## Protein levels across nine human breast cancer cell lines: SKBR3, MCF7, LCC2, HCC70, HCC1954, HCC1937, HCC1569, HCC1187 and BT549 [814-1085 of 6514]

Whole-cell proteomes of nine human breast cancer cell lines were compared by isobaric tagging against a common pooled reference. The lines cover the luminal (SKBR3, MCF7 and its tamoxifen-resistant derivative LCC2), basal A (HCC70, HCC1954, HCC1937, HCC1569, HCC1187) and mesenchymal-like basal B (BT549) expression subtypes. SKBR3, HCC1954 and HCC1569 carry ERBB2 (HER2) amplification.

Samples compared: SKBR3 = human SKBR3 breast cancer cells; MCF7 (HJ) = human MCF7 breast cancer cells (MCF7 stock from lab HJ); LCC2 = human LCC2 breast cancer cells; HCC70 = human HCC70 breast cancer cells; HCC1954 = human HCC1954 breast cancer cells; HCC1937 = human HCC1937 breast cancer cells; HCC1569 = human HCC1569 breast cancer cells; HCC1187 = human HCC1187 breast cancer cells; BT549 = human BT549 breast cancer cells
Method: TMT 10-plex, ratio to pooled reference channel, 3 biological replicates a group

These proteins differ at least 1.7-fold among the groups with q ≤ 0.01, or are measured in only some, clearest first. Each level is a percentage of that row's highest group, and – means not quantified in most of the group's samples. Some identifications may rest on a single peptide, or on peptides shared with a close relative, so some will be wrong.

Gene,Protein name,SKBR3,MCF7 (HJ),LCC2,HCC70,HCC1954,HCC1937,HCC1569,HCC1187,BT549
NEBL,Nebulette,84,59,59,100,29,29,23,29,24
GPX1,Glutathione peroxidase 1,16,17,19,100,60,52,22,18,33
NEK9,Serine/threonine-protein kinase Nek9,54,39,27,75,51,100,31,65,73
RASAL1,RasGAP-activating-like protein 1,50,85,27,100,26,58,22,53,24
NDFIP1,NEDD4 family-interacting protein 1,16,15,18,17,20,19,21,18,100
RAB25,Ras-related protein Rab-25,77,65,59,100,76,68,32,70,27
GSDME,Gasdermin-E,25,14,13,17,17,35,36,38,100
MYL9,Myosin regulatory light polypeptide 9,20,17,18,20,21,20,100,25,46
DSP,Desmoplakin,51,62,61,100,61,67,33,83,28
TMX3,Protein disulfide-isomerase TMX3,47,28,37,43,20,29,47,47,100
SERPINB9,Serpin B9,21,32,33,72,20,100,23,24,23
TRIB1,Tribbles homolog 1,15,13,13,100,26,45,19,14,23
VGF,Neurosecretory protein VGF,14,29,21,16,16,17,19,17,100
MGMT,Methylated-DNA--protein-cysteine methyltransferase,18,70,62,43,19,100,63,38,23
CRISPLD2,Cysteine-rich secretory protein LCCL domain-containing 2,21,19,13,21,42,36,23,100,58
SLC1A3,Excitatory amino acid transporter 1,23,13,14,22,100,58,25,50,42
ITGB4,Integrin beta-4,26,55,29,38,70,100,26,26,23
NAPRT,Nicotinate phosphoribosyltransferase,100,36,24,22,53,38,50,34,27
OTUB2,Ubiquitin thioesterase OTUB2,20,28,31,31,100,27,37,37,32
EPB41L1,Band 4.1-like protein 1,88,51,40,85,62,100,44,38,26
UBASH3B,Ubiquitin-associated and SH3 domain-containing protein B,28,26,25,61,73,100,71,33,81
SLC7A2,Cationic amino acid transporter 2,15,100,25,19,13,13,19,13,12
PYGB,"Glycogen phosphorylase, brain form",47,47,31,35,27,46,100,33,43
ASMTL,Probable bifunctional dTTP/UTP pyrophosphatase/methyltransferase protein,62,100,91,39,57,66,34,29,63
ELAPOR1,Endosome/lysosome-associated apoptosis and autophagy regulator 1,78,96,100,34,27,18,22,19,21
ST8SIA4,"CMP-N-acetylneuraminate-poly-alpha-2,8-sialyltransferase",19,100,65,25,20,40,21,26,96
FAR1,Fatty acyl-CoA reductase 1,100,31,54,23,31,30,38,29,26
VLDLR,Very low-density lipoprotein receptor,23,45,29,75,43,29,50,27,100
BCAR3,Breast cancer anti-estrogen resistance protein 3,37,28,28,54,57,75,30,34,100
SLC29A2,Equilibrative nucleoside transporter 2,100,58,83,41,47,40,24,35,21
ARHGAP18,Rho GTPase-activating protein 18,35,34,35,52,41,64,50,28,100
ABAT,"4-aminobutyrate aminotransferase, mitochondrial",22,100,77,32,29,44,31,22,22
UGT1A6,UDP-glucuronosyltransferase 1A6,16,20,15,100,72,26,16,40,12
AKAP12,A-kinase anchor protein 12,21,24,18,21,27,100,26,30,56
ADAMTS1,A disintegrin and metalloproteinase with thrombospondin motifs 1,16,17,14,17,18,20,84,51,100
ACBD7,Acyl-CoA-binding domain-containing protein 7,42,84,77,31,33,37,21,100,26
PRKCA,Protein kinase C alpha type,64,41,23,30,57,39,41,21,100
RRBP1,Ribosome-binding protein 1,53,33,28,38,31,33,100,40,55
TUT4,Terminal uridylyltransferase 4,46,31,24,37,50,48,50,100,73
BLVRB,Flavin reductase (NADPH),100,57,55,54,59,39,39,29,28
NBEA,Neurobeachin,28,100,42,64,37,23,24,26,21
PLAU,Urokinase-type plasminogen activator,11,11,10,16,31,27,14,14,100
ABLIM1,Actin-binding LIM protein 1,57,22,26,54,38,48,29,100,30
EPHB3,Ephrin type-B receptor 3,76,28,37,30,39,49,100,30,23
SFRP1,Secreted frizzled-related protein 1,16,15,14,16,16,29,100,16,26
SERINC1,Serine incorporator 1,27,25,29,18,28,25,23,20,100
NCEH1,Neutral cholesterol ester hydrolase 1,63,31,32,91,59,100,35,27,94
DOCK4,Dedicator of cytokinesis protein 4,71,17,20,20,21,20,100,37,53
FAHD2A,"Oxaloacetate tautomerase FAHD2A, mitochondrial",59,49,53,56,100,43,88,17,50
FUT8,"Alpha-(1,6)-fucosyltransferase",28,100,55,28,40,29,23,26,40
RAP2C,Ras-related protein Rap-2c,28,64,100,49,46,37,39,46,65
CPNE3,Copine-3,100,62,69,38,41,33,38,32,29
DIAPH3,Protein diaphanous homolog 3,61,28,35,50,83,100,38,34,78
NASP,Nuclear autoantigenic sperm protein,29,35,28,45,37,38,40,100,41
COL8A1,Collagen alpha-1(VIII) chain,10,10,13,12,13,12,100,10,16
SMO,Protein smoothened,12,12,10,12,14,14,34,100,17
GPSM1,G-protein-signaling modulator 1,22,48,29,25,33,33,47,100,46
FMO3,Flavin-containing monooxygenase 3,14,14,12,13,100,13,16,11,11
MNX1,Motor neuron and pancreas homeobox protein 1,86,100,77,29,36,39,48,17,30
IRX2,Iroquois-class homeodomain protein IRX-2,60,32,28,27,100,42,25,21,20
PI3,Elafin,14,15,14,35,16,100,21,22,17
NHERF1,Na(+)/H(+) exchange regulatory cofactor NHE-RF1,66,100,79,54,38,41,42,32,28
CRACD,Capping protein-inhibiting regulator of actin dynamics,21,38,49,26,35,23,31,100,70
CDC42EP1,Cdc42 effector protein 1,49,21,30,78,47,52,100,25,72
ANXA10,Annexin A10,12,13,9,13,13,100,16,18,15
DST,Dystonin,41,37,55,45,45,58,35,28,100
SERPINB1,Leukocyte elastase inhibitor,26,38,38,100,41,66,30,36,25
EXPH5,Exophilin-5,100,31,39,70,60,47,29,29,25
HERC5,E3 ISG15--protein ligase HERC5,24,39,24,62,36,89,77,54,100
GALNT2,Polypeptide N-acetylgalactosaminyltransferase 2,29,38,31,76,68,72,57,60,100
OPLAH,5-oxoprolinase,25,41,35,57,29,76,100,31,41
SCD5,Stearoyl-CoA desaturase 5,23,39,47,100,60,71,68,51,48
OCC1,Overexpressed in colon carcinoma 1 protein,17,31,35,83,32,39,100,33,56
PIK3CD,"Phosphatidylinositol 4,5-bisphosphate 3-kinase catalytic subunit delta isoform",28,24,21,40,21,49,31,40,100
ITGA3,Integrin alpha-3,21,28,21,46,52,100,26,24,78
MYH14,Myosin-14,46,63,35,100,53,73,49,29,30
SLC4A7,Sodium bicarbonate cotransporter 3,41,25,35,33,30,29,23,22,100
ZNF185,Zinc finger protein 185,57,100,31,68,71,51,40,88,27
COBL,Protein cordon-bleu,100,62,37,21,30,33,33,26,20
BHLHE40,Class E basic helix-loop-helix protein 40,28,25,100,81,42,42,46,37,29
MLLT11,Protein AF1q,13,17,17,14,15,20,17,41,100
TNFRSF1A,Tumor necrosis factor receptor superfamily member 1A,26,33,29,32,43,36,43,30,100
DOCK8,Dedicator of cytokinesis protein 8,20,44,45,100,37,40,26,22,22
DOCK10,Dedicator of cytokinesis protein 10,20,30,21,22,16,19,21,17,100
PLEK2,Pleckstrin-2,28,21,41,55,42,100,23,22,26
RILP,Rab-interacting lysosomal protein,100,18,23,25,13,43,20,38,29
ALPP,"Alkaline phosphatase, placental type",25,14,14,22,30,100,15,21,17
HOOK1,Protein Hook homolog 1,100,65,67,82,58,67,27,53,27
IRAK2,Interleukin-1 receptor-associated kinase-like 2,8,9,6,13,18,41,16,18,100
GPNMB,Transmembrane glycoprotein NMB,100,14,23,22,14,19,21,19,20
CPA4,Carboxypeptidase A4,45,20,21,34,34,43,29,58,100
MYEF2,Myelin expression factor 2,36,84,100,27,29,34,27,60,79
CAVIN3,Caveolae-associated protein 3,16,14,12,35,14,70,18,17,100
CLRN3,Clarin-3,11,13,11,9,11,12,100,11,20
CTNNA1,Catenin alpha-1,40,62,58,82,100,83,56,29,60
CEACAM1,Cell adhesion molecule CEACAM1,23,18,14,100,78,81,54,24,14
EHHADH,Peroxisomal bifunctional enzyme,51,39,38,52,20,100,31,27,21
GPC4,Glypican-4,20,100,83,32,62,20,29,52,17
GABARAPL2,Gamma-aminobutyric acid receptor-associated protein-like 2,24,70,85,55,64,64,50,26,100
HGFAC,Hepatocyte growth factor activator serine protease,16,32,51,12,100,16,19,23,32
SOD3,Extracellular superoxide dismutase [Cu-Zn],23,22,18,27,28,28,100,29,29
HK1,Hexokinase-1,100,72,70,52,45,37,52,29,78
ME2,"NAD-dependent malic enzyme, mitochondrial",31,30,26,49,57,28,47,100,72
NFIA,Nuclear factor 1 A-type,83,19,33,100,43,50,51,24,20
MGST1,Microsomal glutathione S-transferase 1,47,37,26,77,42,87,33,100,26
SLC25A26,Mitochondrial S-adenosylmethionine carrier protein,13,43,49,36,100,73,89,47,18
ADSS1,Adenylosuccinate synthetase isozyme 1,21,38,30,23,18,28,15,100,17
ACSF2,"Medium-chain acyl-CoA ligase ACSF2, mitochondrial",63,47,45,51,37,50,100,44,28
PNMA1,Paraneoplastic antigen Ma1,15,57,100,19,30,29,16,24,42
LAMA3,Laminin subunit alpha-3,22,20,16,52,25,100,22,26,26
HIST2H2AB,"histone cluster 2, H2ab",59,100,80,70,54,25,88,62,35
PYCARD,Apoptosis-associated speck-like protein containing a CARD,18,92,100,48,27,78,28,26,20
MCUB,"Calcium uniporter regulatory subunit MCUb, mitochondrial",100,51,54,68,51,53,28,32,62
PRNP,Major prion protein,30,24,23,36,40,100,44,42,75
PYROXD2,Pyridine nucleotide-disulfide oxidoreductase domain-containing protein 2,17,100,23,96,20,26,75,17,22
FAM83A,Protein FAM83A,20,20,17,82,26,99,30,100,22
PRTFDC1,Phosphoribosyltransferase domain-containing protein 1,20,21,35,100,22,38,66,22,32
UGCG,Ceramide glucosyltransferase,19,20,19,16,19,17,18,18,100
IDH1,Isocitrate dehydrogenase [NADP] cytoplasmic,35,51,32,100,42,57,46,53,29
IFI35,Interferon-induced 35 kDa protein,24,24,38,82,38,100,48,45,64
PRSS33,Serine protease 33,19,19,16,19,19,17,100,14,16
INPP5B,"Type II inositol 1,4,5-trisphosphate 5-phosphatase",25,37,25,64,31,34,56,100,25
S100A2,Protein S100-A2,24,15,16,40,100,96,30,37,29
KIAA1217,Sickle tail protein homolog,46,28,53,100,55,52,47,70,52
DCLK1,Serine/threonine-protein kinase DCLK1,19,100,20,65,20,24,21,36,38
STX2,Syntaxin-2,23,46,29,34,26,30,39,39,100
TGFB1I1,Transforming growth factor beta-1-induced transcript 1 protein,23,19,19,38,22,35,90,22,100
IL33,Interleukin-33,13,15,15,100,13,23,15,32,15
FRK,Tyrosine-protein kinase FRK,42,24,45,100,64,51,27,30,25
PTPN1,Tyrosine-protein phosphatase non-receptor type 1,37,40,25,26,28,31,100,24,37
SLC12A7,Solute carrier family 12 member 7,22,51,41,40,70,59,62,100,58
MOSPD1,Motile sperm domain-containing protein 1,16,18,18,20,21,23,17,17,100
RANBP6,Ran-binding protein 6,24,38,46,48,100,61,31,36,55
PMS2,Mismatch repair endonuclease PMS2,100,73,70,84,70,63,28,70,66
NMD3,60S ribosomal export protein NMD3,48,100,52,39,39,43,38,28,36
SLCO4A1,Solute carrier organic anion transporter family member 4A1,19,28,24,42,33,58,26,22,100
APOBEC3F,DNA dC->dU-editing enzyme APOBEC-3F,14,15,26,24,28,100,50,79,20
BRI3,Membrane protein BRI3,42,27,17,38,19,19,34,58,100
PTGES,Prostaglandin E synthase,20,16,16,38,100,53,22,26,29
PADI1,Protein-arginine deiminase type-1,10,11,11,22,100,33,17,13,11
MASTL,Serine/threonine-protein kinase greatwall,29,40,43,100,50,61,80,44,54
PGM1,Phosphoglucomutase-1,70,28,41,84,61,84,64,100,61
PLD1,Phospholipase D1,42,41,24,100,39,44,28,23,61
AKR1B10,Aldo-keto reductase family 1 member B10,21,22,21,70,100,46,24,26,23
PAPSS2,Bifunctional 3'-phosphoadenosine 5'-phosphosulfate synthase 2,31,100,29,78,32,28,42,27,35
SLC9A2,Sodium/hydrogen exchanger 2,100,50,42,20,14,11,11,15,14
STAP2,Signal-transducing adaptor protein 2,30,52,52,29,48,44,29,100,23
FAM9C,Protein FAM9C,10,10,12,11,100,11,18,11,12
H1-3,Histone H1.3,69,100,85,67,23,42,55,44,36
DPYSL3,Dihydropyrimidinase-related protein 3,20,19,17,46,22,25,61,100,31
GPD1L,Glycerol-3-phosphate dehydrogenase 1-like protein,100,87,61,48,37,36,31,35,29
ITM2B,Integral membrane protein 2B,20,20,21,28,23,22,100,19,82
LGALS1,Galectin-1,26,33,29,61,34,62,80,65,100
CCDC77,Coiled-coil domain-containing protein 77,25,26,21,33,33,56,36,100,62
MELTF,Melanotransferrin,23,23,23,62,34,100,35,29,27
RNF213,E3 ubiquitin-protein ligase RNF213,86,41,42,64,36,33,32,100,29
COL12A1,Collagen alpha-1(XII) chain,49,32,29,32,48,65,91,58,100
CDA,Cytidine deaminase,16,18,19,72,26,100,21,21,20
SYNPO,Synaptopodin,76,26,26,40,30,59,26,100,80
DCXR,L-xylulose reductase,100,47,62,39,30,30,31,26,25
MTAP,S-methyl-5'-thioadenosine phosphorylase,51,31,30,100,63,70,74,57,76
HIBADH,"3-hydroxyisobutyrate dehydrogenase, mitochondrial",100,54,36,92,39,38,50,34,31
RAB20,Ras-related protein Rab-20,100,25,31,31,35,34,30,16,19
BIN1,Myc box-dependent-interacting protein 1,66,22,20,55,69,38,72,30,100
EPB41,Protein 4.1,35,39,48,56,41,38,62,100,28
GNPNAT1,Glucosamine 6-phosphate N-acetyltransferase,58,65,100,47,49,48,26,27,36
ARRB1,Beta-arrestin-1,66,40,32,58,30,37,52,100,21
TGFB3,Transforming growth factor beta-3 proprotein,100,14,44,17,18,17,18,16,18
SCPEP1,Retinoid-inducible serine carboxypeptidase,46,39,40,76,66,50,100,60,29
STS,"steroid sulfatase (microsomal), isozyme S",22,25,23,100,54,74,28,31,24
VDAC3,Non-selective voltage-gated ion channel VDAC3,46,40,41,29,76,55,60,66,100
PDLIM5,PDZ and LIM domain protein 5,70,31,33,48,80,78,95,36,100
HID1,Protein HID1,93,67,100,36,45,38,31,34,26
UBTD1,Ubiquitin domain-containing protein 1,28,22,20,37,38,29,43,36,100
HERC6,Probable E3 ubiquitin-protein ligase HERC6,20,21,30,38,32,100,25,73,30
SORL1,Sortilin-related receptor,100,24,51,33,33,27,25,72,30
C11orf52,chromosome 11 open reading frame 52,100,46,39,43,19,26,6,24,5
TEP1,Telomerase protein component 1,67,36,40,100,64,61,35,30,41
NR3C1,Glucocorticoid receptor,41,26,35,40,36,57,40,100,90
PLD3,5'-3' exonuclease PLD3,38,34,28,38,30,30,35,47,100
NSRP1,Nuclear speckle splicing regulatory protein 1,100,28,38,30,47,47,36,36,42
SPR,Sepiapterin reductase,100,79,73,43,42,41,67,42,30
TSPAN4,Tetraspanin-4,31,12,22,14,25,19,36,20,100
CCDC106,Coiled-coil domain-containing protein 106,100,45,13,44,30,43,17,55,63
ASAH1,Acid ceramidase,100,58,61,33,55,35,26,79,25
INHBB,Inhibin beta B chain,100,26,22,38,93,24,18,15,13
ACE2,Angiotensin-converting enzyme 2,13,14,12,14,38,100,13,16,10
H1-0,Histone H1.0,91,68,68,100,36,38,75,29,55
EPHA4,Ephrin type-A receptor 4,24,100,22,33,28,28,21,26,74
EFNB2,Ephrin-B2,18,57,33,54,38,100,33,40,58
PDE5A,"cGMP-specific 3',5'-cyclic phosphodiesterase",60,49,31,43,71,28,100,31,29
COL5A1,Collagen alpha-1(V) chain,14,20,17,21,20,26,17,18,100
P4HA1,Prolyl 4-hydroxylase subunit alpha-1,58,36,48,38,30,31,93,37,100
PKP3,Plakophilin-3,100,50,54,77,66,66,47,53,29
GGT1,Glutathione hydrolase 1 proenzyme,100,10,21,15,12,13,13,11,11
TSPAN2,Tetraspanin-2,10,11,9,100,12,51,12,85,13
HK2,Hexokinase-2,96,30,63,40,64,56,44,41,100
UTRN,Utrophin,53,54,29,70,49,75,54,71,100
CARD16,Caspase recruitment domain-containing protein 16,9,9,12,100,27,32,44,98,27
TBC1D9,TBC1 domain family member 9,35,100,40,31,23,22,25,26,23
CDK12,Cyclin-dependent kinase 12,100,31,40,29,43,40,38,33,34
LRCH2,leucine-rich repeats and calponin homology (CH) domain containing 2,12,9,9,9,8,8,11,11,100
RB1CC1,RB1-inducible coiled-coil protein 1,39,44,35,38,41,31,61,30,100
ATP8B1,Phospholipid-transporting ATPase IC,46,64,38,100,51,37,26,22,58
GNG12,Guanine nucleotide-binding protein G(I)/G(S)/G(O) subunit gamma-12,47,35,29,87,54,55,49,49,100
ZNF114,Zinc finger protein 114,16,60,100,81,46,43,44,71,21
JUP,Junction plakoglobin,39,48,46,100,80,68,34,48,30
SULT2B1,Sulfotransferase 2B1,44,100,72,43,41,60,28,31,26
MSRA,Mitochondrial peptide methionine sulfoxide reductase,28,83,80,30,38,42,36,45,100
FOXRED2,FAD-dependent oxidoreductase domain-containing protein 2,24,24,39,35,32,36,100,24,44
SAMHD1,Deoxynucleoside triphosphate triphosphohydrolase SAMHD1,28,34,29,41,29,41,33,100,73
DDAH1,"N(G),N(G)-dimethylarginine dimethylaminohydrolase 1",100,36,34,59,37,65,27,27,54
ARL3,ADP-ribosylation factor-like protein 3,25,100,56,40,30,24,45,38,60
PAG1,Phosphoprotein associated with glycosphingolipid-enriched microdomains 1,29,29,29,55,20,27,65,24,100
EFHD1,EF-hand domain-containing protein D1,65,42,100,35,39,27,45,61,29
BMPR1A,Bone morphogenetic protein receptor type-1A,24,20,24,23,28,22,30,37,100
NOTCH3,Neurogenic locus notch homolog protein 3,42,51,46,93,33,39,27,100,36
TNFAIP3,Tumor necrosis factor alpha-induced protein 3,26,25,25,28,55,100,33,65,85
DHCR7,7-dehydrocholesterol reductase,38,60,36,72,30,47,67,100,64
UGT1A10,UDP-glucuronosyltransferase 1A10,7,8,8,10,100,8,15,9,9
USP11,Ubiquitin carboxyl-terminal hydrolase 11,23,39,47,28,46,100,38,32,46
SH3PXD2B,SH3 and PX domain-containing protein 2B,30,28,26,50,43,33,61,100,57
TMPRSS4,Transmembrane protease serine 4,22,24,23,100,37,34,20,21,21
MYO10,Unconventional myosin-X,39,27,25,100,60,61,42,58,88
GAS6,Growth arrest-specific protein 6,12,14,12,15,18,28,26,100,84
FGFBP1,Fibroblast growth factor-binding protein 1,11,12,13,34,47,100,22,17,27
PKIB,cAMP-dependent protein kinase inhibitor beta,24,34,100,21,42,13,14,16,14
S100A10,Protein S100-A10,33,36,30,100,96,52,46,63,53
PAK1,Serine/threonine-protein kinase PAK 1,24,66,17,66,44,36,100,40,25
GNAI1,Guanine nucleotide-binding protein G(i) subunit alpha-1,33,29,25,67,44,38,95,53,100
CTAG2,cancer/testis antigen 2,53,9,13,13,9,12,12,100,13
CHST3,Carbohydrate sulfotransferase 3,26,21,26,33,29,55,46,98,100
CGAS,Cyclic GMP-AMP synthase,27,56,77,54,30,100,51,46,61
POTEJ,POTE ankyrin domain family member J,30,35,22,100,32,35,64,71,76
ATP1B1,Sodium/potassium-transporting ATPase subunit beta-1,81,51,31,87,58,100,35,54,28
PACSIN1,Protein kinase C and casein kinase substrate in neurons protein 1,65,91,100,28,33,56,22,30,25
SLC15A2,Solute carrier family 15 member 2,14,12,14,47,16,15,14,100,17
GGCT,Gamma-glutamylcyclotransferase,100,62,57,82,76,60,36,55,30
PTMS,Parathymosin,43,54,60,30,34,53,100,64,67
ZNF618,Zinc finger protein 618,40,48,45,21,37,45,52,100,27
SDC4,Syndecan-4,19,25,25,35,39,49,100,21,52
CEBPB,CCAAT/enhancer-binding protein beta,60,36,27,49,45,47,100,81,51
SLC27A2,Long-chain fatty acid transport protein 2,39,88,100,46,54,82,27,52,28
JUN,Transcription factor Jun,29,34,28,58,58,53,31,37,100
SEMA3F,Semaphorin-3F,100,38,37,43,44,15,15,31,32
ENPP4,Bis(5'-adenosyl)-triphosphatase ENPP4,26,48,35,65,40,44,29,29,100
CASP1,Caspase-1,24,28,24,100,28,40,39,86,32
RECK,Reversion-inducing cysteine-rich protein with Kazal motifs,30,12,17,26,27,41,59,39,100
MYO1D,Unconventional myosin-Id,59,78,70,100,59,66,47,66,29
TLR3,Toll-like receptor 3,25,21,22,100,27,77,44,94,41
GAN,Gigaxonin,50,100,60,53,62,53,30,28,30
IFI44,Interferon-induced protein 44,21,20,23,76,22,57,26,100,63
MAP3K5,Mitogen-activated protein kinase kinase kinase 5,26,27,37,100,51,36,22,25,36
CRAT,Carnitine O-acetyltransferase,100,27,41,30,38,28,79,70,87
TMEM62,Transmembrane protein 62,100,30,44,53,52,43,20,55,33
RARRES1,Retinoic acid receptor responder protein 1,24,22,19,100,47,47,28,56,27
DDAH2,Putative hydrolase DDAH2,30,71,56,43,27,33,34,100,58
CSRP1,Cysteine and glycine-rich protein 1,100,43,38,38,55,50,37,62,30
ATIC,Bifunctional purine biosynthesis protein ATIC,41,100,80,58,44,47,52,30,41
ASPH,Aspartyl/asparaginyl beta-hydroxylase,49,31,31,100,78,70,93,55,68
ASRGL1,Isoaspartyl peptidase/L-asparaginase,100,66,37,24,23,50,26,79,30
UPP1,Uridine phosphorylase 1,27,20,21,59,69,100,31,28,35
STARD5,StAR-related lipid transfer protein 5,80,84,100,33,46,39,30,20,21
MXRA7,Matrix-remodeling-associated protein 7,19,35,27,63,21,43,92,52,100
CAPN5,Calpain-5,40,100,26,62,24,36,47,35,37
NAV1,Neuron navigator 1,77,28,37,100,50,68,30,59,90
HSD17B11,Estradiol 17-beta-dehydrogenase 11,20,52,26,55,48,45,31,24,100
TMEM26,Transmembrane protein 26,8,100,7,14,8,9,17,7,13
LGALS3BP,Galectin-3-binding protein,100,27,63,30,50,56,28,73,25
EPS8L1,EPS8-like 1,100,57,58,65,57,74,39,34,29
FIS1,Mitochondrial fission 1 protein,95,100,81,61,48,32,82,44,40
SDCBP2,Syntenin-2,26,20,21,39,45,100,23,24,22